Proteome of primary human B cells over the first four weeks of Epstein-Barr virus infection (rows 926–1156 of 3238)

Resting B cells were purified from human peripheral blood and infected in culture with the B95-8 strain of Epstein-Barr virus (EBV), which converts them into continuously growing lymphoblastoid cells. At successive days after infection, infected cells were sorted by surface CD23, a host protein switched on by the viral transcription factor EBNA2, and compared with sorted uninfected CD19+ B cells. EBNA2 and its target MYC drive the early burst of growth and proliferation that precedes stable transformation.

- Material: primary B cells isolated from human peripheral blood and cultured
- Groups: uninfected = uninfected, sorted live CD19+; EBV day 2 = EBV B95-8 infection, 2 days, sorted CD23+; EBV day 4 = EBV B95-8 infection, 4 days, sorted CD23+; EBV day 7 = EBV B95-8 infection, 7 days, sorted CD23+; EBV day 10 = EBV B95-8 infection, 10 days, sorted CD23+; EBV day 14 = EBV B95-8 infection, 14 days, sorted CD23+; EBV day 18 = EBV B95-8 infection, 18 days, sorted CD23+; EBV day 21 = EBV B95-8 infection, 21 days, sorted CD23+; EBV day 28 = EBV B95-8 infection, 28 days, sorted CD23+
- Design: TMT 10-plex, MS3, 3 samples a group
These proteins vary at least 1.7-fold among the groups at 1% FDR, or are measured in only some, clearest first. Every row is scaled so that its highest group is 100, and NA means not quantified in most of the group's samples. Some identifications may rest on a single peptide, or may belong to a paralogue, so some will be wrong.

gene	accession	matched species	uninfected	EBV day 2	EBV day 4	EBV day 7	EBV day 10	EBV day 14	EBV day 18	EBV day 21	EBV day 28
PDCD2L	Q9BRP1	Homo sapiens	32	99	100	73	66	63	59	69	71
F13A1	P00488	Homo sapiens	26	27	39	42	46	59	76	83	100
GANC	Q8TET4	Homo sapiens	100	55	32	31	30	30	31	26	33
KMT2E	Q8IZD2	Homo sapiens	100	61	43	40	43	38	41	38	41
GNAI2	P04899	Homo sapiens	100	57	35	34	36	36	35	36	41
BRIP1	Q9BX63	Homo sapiens	23	19	100	86	73	66	60	63	54
POLD2	P49005	Homo sapiens	26	45	100	90	84	78	76	78	69
UGDH	O60701	Homo sapiens	41	56	67	75	82	86	100	95	99
LXN	Q9BS40	Homo sapiens	63	36	54	69	89	86	100	96	89
DDHD2	O94830	Homo sapiens	100	75	49	33	33	32	35	37	40
GPR183	P32249	Homo sapiens	40	100	89	58	45	34	29	24	22
GRB2	P62993	Homo sapiens	100	65	48	41	42	40	39	37	37
ARID4B	Q4LE39	Homo sapiens	100	88	50	48	44	45	44	44	42
TOPBP1	Q92547	Homo sapiens	25	38	100	71	64	58	55	58	50
MTMR10	Q9NXD2	Homo sapiens	100	58	38	36	37	35	36	36	33
H3C1	P68431	Homo sapiens	100	71	35	36	35	33	37	35	38
GIMAP2	Q9UG22	Homo sapiens	36	38	73	87	95	100	99	95	87
NIPSNAP2	O75323	Homo sapiens	100	55	36	39	42	43	47	44	44
P3H1	Q32P28	Homo sapiens	37	31	68	83	99	83	100	89	89
EEF1A1P5	Q5VTE0	Homo sapiens	40	100	48	36	28	29	26	29	34
C8orf33	Q9H7E9	Homo sapiens	33	87	100	100	94	86	79	86	63
ARHGAP9	Q9BRR9	Homo sapiens	100	66	52	48	47	40	40	37	31
NMNAT1	Q9HAN9	Homo sapiens	100	61	36	40	40	41	43	42	43
NUFIP2	Q7Z417	Homo sapiens	26	94	100	75	67	68	58	67	66
ABI1	Q8IZP0	Homo sapiens	100	69	39	41	38	38	41	39	39
AHSA1	O95433	Homo sapiens	40	81	100	85	77	74	72	72	71
MMS22L	Q6ZRQ5	Homo sapiens	30	28	100	77	69	70	68	68	56
TBL2	Q9Y4P3	Homo sapiens	37	46	62	67	76	84	100	88	95
MBD4	O95243	Homo sapiens	100	56	44	40	41	39	42	40	42
GGH	Q92820	Homo sapiens	45	27	32	46	62	70	95	80	100
GABPA	Q06546	Homo sapiens	100	69	46	44	44	43	43	43	41
HEXA	P06865	Homo sapiens	45	34	51	60	73	80	100	92	85
NIPSNAP3B	Q9BS92	Homo sapiens	100	45	37	37	35	35	33	27	27
TMCO1	Q9UM00	Homo sapiens	42	51	79	87	97	97	95	99	100
POLRMT	O00411	Homo sapiens	30	100	95	62	55	64	49	62	64
VGLL4	Q14135	Homo sapiens	23	56	80	100	91	96	83	86	88
MTHFD1	P11586	Homo sapiens	49	42	81	96	98	95	98	98	100
BTK	Q06187	Homo sapiens	100	78	70	61	57	52	53	48	46
PRDM2	Q13029	Homo sapiens	100	67	37	41	37	40	36	39	40
MARCKS	P29966	Homo sapiens	36	83	94	90	93	100	87	83	70
FAM98C	Q17RN3	Homo sapiens	100	61	36	33	35	36	43	37	39
NT5DC1	Q5TFE4	Homo sapiens	43	37	42	51	60	74	80	90	100
DBN1	Q16643	Homo sapiens	26	25	53	74	81	89	98	100	99
SSR4	P51571	Homo sapiens	45	33	42	54	69	79	100	82	93
MOXD1	Q6UVY6	Homo sapiens	13	23	53	67	82	91	88	91	100
MTERF3	Q96E29	Homo sapiens	25	64	100	70	55	53	44	62	52
ADA2	Q9NZK5	Homo sapiens	41	22	28	49	66	76	100	95	94
TALDO1	P37837	Homo sapiens	100	70	53	45	44	42	46	42	40
NOTCH1	P46531	Homo sapiens	29	81	49	57	56	66	56	75	100
ZNF652	Q9Y2D9	Homo sapiens	100	48	13	12	12	25	15	19	18
CDK2	P24941	Homo sapiens	31	52	100	83	71	78	66	74	69
REEP4	Q9H6H4	Homo sapiens	36	52	93	97	91	97	94	98	100
ZNF865	P0CJ78	Homo sapiens	100	59	40	36	38	33	35	35	43
RNASET2	O00584	Homo sapiens	34	25	36	56	69	80	100	87	95
BIN2	Q9UBW5	Homo sapiens	100	47	28	36	41	50	58	49	48
ETHE1	O95571	Homo sapiens	32	25	52	94	100	97	89	80	71
MANF	P55145	Homo sapiens	33	38	36	50	60	66	98	89	100
CENPS	Q8N2Z9	Homo sapiens	36	36	93	90	95	89	90	100	91
AGPS	O00116	Homo sapiens	37	59	95	100	100	94	94	87	88
DNAJC15	Q9Y5T4	Homo sapiens	17	100	59	39	37	40	29	39	35
LDHB	P07195	Homo sapiens	45	63	94	97	94	100	95	96	94
LYST	Q99698	Homo sapiens	100	58	34	31	29	27	25	29	34
BTD	P43251	Homo sapiens	100	34	22	26	35	43	51	44	44
BLOC1S5	Q8TDH9	Homo sapiens	100	63	45	46	47	44	47	44	44
RAD18	Q9NS91	Homo sapiens	25	38	100	78	61	59	48	65	54
HSPA13	P48723	Homo sapiens	30	61	53	58	73	77	88	88	100
L2HGDH	Q9H9P8	Homo sapiens	51	39	72	85	98	100	93	91	73
DHCR24	Q15392	Homo sapiens	25	47	58	64	75	87	84	93	100
MDM2	Q00987	Homo sapiens	24	100	66	59	50	68	50	67	66
ARRB1	P49407	Homo sapiens	23	24	40	52	70	91	89	78	100
HDDC3	Q8N4P3	Homo sapiens	100	61	33	31	30	31	34	31	30
KYAT1	Q16773	Homo sapiens	100	50	38	38	38	34	31	31	30
CDKN2AIP	Q9NXV6	Homo sapiens	100	66	51	49	48	45	48	45	45
STRIP1	Q5VSL9	Homo sapiens	100	71	50	45	46	46	49	44	46
ZAP70	P43403	Homo sapiens	35	34	81	94	95	100	97	87	70
TIMM17A	Q99595	Homo sapiens	18	100	74	61	51	54	42	70	54
CCDC18	Q5T9S5	Homo sapiens	30	44	100	98	91	82	78	89	70
TTC13	Q8NBP0	Homo sapiens	33	50	59	64	84	83	89	87	100
GPD1L	Q8N335	Homo sapiens	100	89	92	81	75	64	53	48	39
CROCC	Q5TZA2	Homo sapiens	100	69	62	65	62	59	50	48	44
NSL1	Q96IY1	Homo sapiens	100	57	44	42	41	38	39	37	42
DMAC2L	Q99766	Homo sapiens	100	62	43	34	39	37	41	36	34
CNTRL	Q7Z7A1	Homo sapiens	100	62	51	49	48	47	46	44	42
THYN1	Q9P016	Homo sapiens	100	50	36	42	51	47	49	44	49
NFATC1	O95644	Homo sapiens	100	82	70	79	70	56	47	43	41
SMARCC2	Q8TAQ2	Homo sapiens	100	64	46	48	49	48	54	51	49
GAS7	O60861	Homo sapiens	21	37	40	71	73	100	57	61	58
CAMK2D	Q13557	Homo sapiens	100	60	41	47	60	65	72	66	59
EEF1AKMT1	Q8WVE0	Homo sapiens	36	55	100	98	98	89	91	84	90
ANTXR2	P58335	Homo sapiens	100	29	24	24	28	27	33	33	29
RFC4	P35249	Homo sapiens	43	34	100	92	81	76	80	77	75
LARP4B	Q92615	Homo sapiens	39	73	100	88	85	88	84	84	82
TLR7	Q9NYK1	Homo sapiens	28	41	89	88	91	91	96	100	92
PABPC4	Q13310	Homo sapiens	39	93	98	88	88	93	98	100	96
OAT	P04181	Homo sapiens	32	88	100	70	52	51	39	34	29
NR2C2	P49116	Homo sapiens	100	72	50	48	46	46	46	46	44
TBL1X	O60907	Homo sapiens	100	81	59	48	47	42	45	43	40
EPC1	Q9H2F5	Homo sapiens	100	85	49	45	46	44	46	48	43
FKBP4	Q02790	Homo sapiens	40	94	100	78	64	55	53	57	52
CFAP20	Q9Y6A4	Homo sapiens	100	62	42	32	32	38	32	31	42
RBMXL1	Q96E39	Homo sapiens	100	71	51	46	48	45	45	43	41
MELK	Q14680	Homo sapiens	18	31	100	72	75	90	81	96	65
RABEPK	Q7Z6M1	Homo sapiens	37	71	100	93	95	87	85	87	81
POC5	Q8NA72	Homo sapiens	100	74	35	35	35	38	37	40	36
GPX4	P36969	Homo sapiens	100	57	37	33	33	33	32	34	33
PIK3R1	P27986	Homo sapiens	100	56	45	49	52	56	59	59	65
CAPRIN1	Q14444	Homo sapiens	30	84	100	80	75	68	65	80	63
EDRF1	Q3B7T1	Homo sapiens	28	79	99	80	66	83	73	100	84
GALNT2	Q10471	Homo sapiens	35	55	51	68	81	87	100	98	87
NAXD	Q8IW45	Homo sapiens	100	55	36	41	49	50	57	52	57
ATF1	P18846	Homo sapiens	100	70	49	50	48	48	47	47	41
TNFAIP8	O95379	Homo sapiens	100	59	45	45	45	43	45	43	34
NR3C1	P04150	Homo sapiens	100	56	37	44	49	56	65	59	63
AMMECR1	Q9Y4X0	Homo sapiens	29	92	100	88	72	71	70	82	78
JADE1	Q6IE81	Homo sapiens	100	58	45	42	35	41	34	39	37
DTYMK	P23919	Homo sapiens	53	45	88	93	100	92	99	96	94
TET2	Q6N021	Homo sapiens	24	71	96	100	85	80	69	86	90
NOPCHAP1	Q8N5I9	Homo sapiens	27	100	93	97	90	94	82	95	82
CLK1	P49759	Homo sapiens	100	60	40	38	38	39	38	44	44
SELENOS	Q9BQE4	Homo sapiens	37	44	30	44	63	71	88	86	100
COL9A2	Q14055	Homo sapiens	32	38	87	100	89	99	93	94	90
DNAJC25	Q9H1X3	Homo sapiens	29	46	58	59	76	86	93	100	95
AMD1	P17707	Homo sapiens	19	100	58	53	37	59	23	47	40
LCOR	Q96JN0	Homo sapiens	100	100	50	40	37	38	34	35	37
OSTM1	Q86WC4	Homo sapiens	100	82	30	31	23	27	27	28	34
USP11	P51784	Homo sapiens	93	100	55	44	42	44	40	38	47
CCR6	P51684	Homo sapiens	100	57	45	37	34	29	24	24	26
KLHL36	Q8N4N3	Homo sapiens	100	28	24	28	35	39	39	32	32
ANXA4	P09525	Homo sapiens	100	51	37	45	54	55	71	66	81
UBTF	P17480	Homo sapiens	100	78	55	53	50	49	48	49	46
MYO15A	Q9UKN7	Homo sapiens	100	67	42	35	36	40	43	39	47
ERC1	Q8IUD2	Homo sapiens	78	93	100	95	80	67	54	46	39
TRIM5	Q9C035	Homo sapiens	47	92	100	98	96	99	100	93	96
ZNF268	Q14587	Homo sapiens	100	64	32	33	27	33	36	33	28
ABLIM1	O14639	Homo sapiens	100	55	49	59	57	48	46	38	32
NLRP2	Q9NX02	Homo sapiens	38	59	97	96	98	99	96	100	96
HYOU1	Q9Y4L1	Homo sapiens	31	45	44	55	70	76	95	94	100
ABI2	Q9NYB9	Homo sapiens	100	57	40	35	40	36	42	37	40
THAP12	O43422	Homo sapiens	100	81	58	55	48	50	43	45	41
CMC1	Q7Z7K0	Homo sapiens	34	57	83	89	100	95	100	93	92
RFX1	P22670	Homo sapiens	100	63	45	41	43	39	41	43	45
PURA	Q00577	Homo sapiens	100	58	41	39	39	38	43	39	39
MCOLN2	Q8IZK6	Homo sapiens	25	77	70	72	81	94	84	100	98
CTCF	P49711	Homo sapiens	100	74	46	43	45	40	44	41	43
TRIO	O75962	Homo sapiens	100	70	54	48	47	46	47	48	54
PGRMC1	O00264	Homo sapiens	38	41	65	66	78	76	86	86	100
ATRAID	Q6UW56	Homo sapiens	39	44	63	71	75	81	85	91	100
TAPBP	O15533	Homo sapiens	52	38	45	59	71	79	89	82	100
TCAF2	A6NFQ2	Homo sapiens	42	24	44	61	69	100	87	71	52
THUMPD1	Q9NXG2	Homo sapiens	100	68	50	46	44	44	49	45	45
ZNF740	Q8NDX6	Homo sapiens	100	68	39	38	37	35	36	33	32
ARID5B	Q14865	Homo sapiens	100	62	52	49	48	42	44	43	43
NME1	P15531	Homo sapiens	31	64	100	93	95	92	93	82	83
PPFIBP1	Q86W92	Homo sapiens	39	69	90	96	94	100	85	87	82
HSPH1	Q92598	Homo sapiens	34	83	100	74	68	62	62	70	65
CR2	P20023	Homo sapiens	51	100	76	58	43	46	31	30	32
BLMH	Q13867	Homo sapiens	44	58	85	93	93	93	100	92	84
GART	P22102	Homo sapiens	41	67	100	80	73	65	66	64	63
TXNDC11	Q6PKC3	Homo sapiens	15	23	31	39	40	53	100	77	96
WRNIP1	Q96S55	Homo sapiens	100	82	69	61	60	56	55	48	44
OGFOD1	Q8N543	Homo sapiens	31	76	100	74	63	61	56	63	52
SDF2L1	Q9HCN8	Homo sapiens	35	38	40	58	72	83	100	94	96
TSN	Q15631	Homo sapiens	100	63	49	47	45	48	50	44	42
PNPLA8	Q9NP80	Homo sapiens	100	69	36	33	35	39	38	37	36
HLTF	Q14527	Homo sapiens	38	42	100	91	93	89	80	79	73
PUS3	Q9BZE2	Homo sapiens	36	86	100	92	80	78	75	81	69
ANKRD52	Q8NB46	Homo sapiens	31	79	100	97	74	82	62	97	92
CEBPZ	Q03701	Homo sapiens	38	72	100	86	81	71	71	67	64
SIPA1	Q96FS4	Homo sapiens	100	71	56	46	45	39	43	36	44
AKR7A2	O43488	Homo sapiens	100	52	42	50	55	54	63	55	53
TIMM8B	Q9Y5J9	Homo sapiens	28	94	100	87	77	84	70	76	63
ZFX	P17010	Homo sapiens	100	76	48	42	41	41	40	41	43
SRPRB	Q9Y5M8	Homo sapiens	43	62	80	82	86	89	100	95	96
DNMT3A	Q9Y6K1	Homo sapiens	35	56	65	80	85	94	89	100	94
FTSJ1	Q9UET6	Homo sapiens	38	95	100	97	90	87	82	91	82
BLRF2	P03197	Epstein-Barr virus	20	100	40	24	16	16	19	26	22
SRPK1	Q96SB4	Homo sapiens	27	54	100	71	67	66	53	60	55
TLE4	Q04727	Homo sapiens	100	100	48	39	45	38	39	36	35
MNT	Q99583	Homo sapiens	81	100	61	55	47	49	41	45	45
LYRM7	Q5U5X0	Homo sapiens	35	64	100	88	87	88	87	81	88
TRAP1	Q12931	Homo sapiens	33	66	98	94	96	100	91	90	94
BRMS1	Q9HCU9	Homo sapiens	100	76	40	40	40	38	38	37	35
CHMP7	Q8WUX9	Homo sapiens	100	55	38	31	29	29	26	23	24
H1-0	P07305	Homo sapiens	100	51	18	17	15	17	20	16	31
RECQL	P46063	Homo sapiens	100	63	46	43	43	42	41	40	41
SMAP2	Q8WU79	Homo sapiens	100	56	39	40	44	37	39	34	32
SDR39U1	Q9NRG7	Homo sapiens	100	51	23	20	20	19	21	18	23
ARID4A	P29374	Homo sapiens	100	46	41	41	41	37	37	36	36
DAP	P51397	Homo sapiens	100	60	45	48	59	66	74	70	81
OS9	Q13438	Homo sapiens	35	59	48	51	65	70	79	78	100
SYNE3	Q6ZMZ3	Homo sapiens	100	66	46	42	45	47	46	49	52
VPS4B	O75351	Homo sapiens	100	65	43	47	48	47	49	48	46
PEBP1	P30086	Homo sapiens	100	61	45	46	46	45	50	45	46
ANKFY1	Q9P2R3	Homo sapiens	100	77	39	40	39	45	39	39	38
SNX3	O60493	Homo sapiens	100	64	54	55	49	44	42	40	40
EYA3	Q99504	Homo sapiens	33	69	100	93	84	91	86	88	89
CEP250	Q9BV73	Homo sapiens	100	62	54	53	51	47	47	43	48
COTL1	Q14019	Homo sapiens	100	55	43	44	49	45	43	38	33
TDG	Q13569	Homo sapiens	31	100	33	38	40	40	43	43	41
MAP1S	Q66K74	Homo sapiens	100	70	44	41	48	48	48	46	52
GRAP	Q13588	Homo sapiens	100	65	36	32	32	30	33	33	35
LMCD1	Q9NZU5	Homo sapiens	59	27	28	43	55	58	61	75	100
DGLUCY	Q7Z3D6	Homo sapiens	100	52	34	37	42	40	45	39	38
ECPAS	Q5VYK3	Homo sapiens	46	78	100	96	99	95	100	95	94
ACAP2	Q15057	Homo sapiens	100	63	40	38	40	40	42	39	42
RAB5IF	Q9BUV8	Homo sapiens	40	48	86	91	94	81	94	92	100
CACYBP	Q9HB71	Homo sapiens	36	52	92	100	96	93	93	91	88
VEZT	Q9HBM0	Homo sapiens	38	60	89	92	93	96	100	94	96
XPNPEP1	Q9NQW7	Homo sapiens	52	50	78	85	87	88	100	93	82
SH3BP1	Q9Y3L3	Homo sapiens	100	56	46	42	43	45	51	52	52
WASF1	Q92558	Homo sapiens	37	45	94	100	100	81	79	69	62
LMAN1	P49257	Homo sapiens	42	38	42	57	69	91	100	88	91
INO80B	Q9C086	Homo sapiens	67	100	47	48	42	48	39	44	37
LRRC42	Q9Y546	Homo sapiens	35	84	100	89	89	88	82	87	87
HVCN1	Q96D96	Homo sapiens	100	53	36	38	34	37	37	35	40
MEAF6	Q9HAF1	Homo sapiens	100	75	62	61	53	43	48	45	39
PRKRIP1	Q9H875	Homo sapiens	100	74	44	39	41	40	40	39	42
GPI	P06744	Homo sapiens	49	41	69	80	92	97	100	85	79
TIMM21	Q9BVV7	Homo sapiens	48	54	95	97	95	97	88	94	100
NOLC1	Q14978	Homo sapiens	38	97	100	78	62	53	47	49	44
PFKP	Q01813	Homo sapiens	41	43	75	87	91	91	100	89	78
TFB2M	Q9H5Q4	Homo sapiens	32	100	98	72	66	63	58	68	65
STX7	O15400	Homo sapiens	100	57	37	34	31	27	32	31	32
MANEA	Q5SRI9	Homo sapiens	30	38	53	53	70	80	89	100	85
DHCR7	Q9UBM7	Homo sapiens	32	49	74	89	90	100	99	96	95
MSN	P26038	Homo sapiens	100	70	50	47	50	49	51	49	50
IRF7	Q92985	Homo sapiens	26	100	80	81	81	87	93	84	82
GLT8D1	Q68CQ7	Homo sapiens	32	32	49	60	75	68	90	77	100
FAM98A	Q8NCA5	Homo sapiens	43	66	98	99	100	96	100	98	100
KNOP1	Q1ED39	Homo sapiens	25	57	100	82	70	66	57	59	67
ACAD10	Q6JQN1	Homo sapiens	56	39	67	86	97	95	100	86	89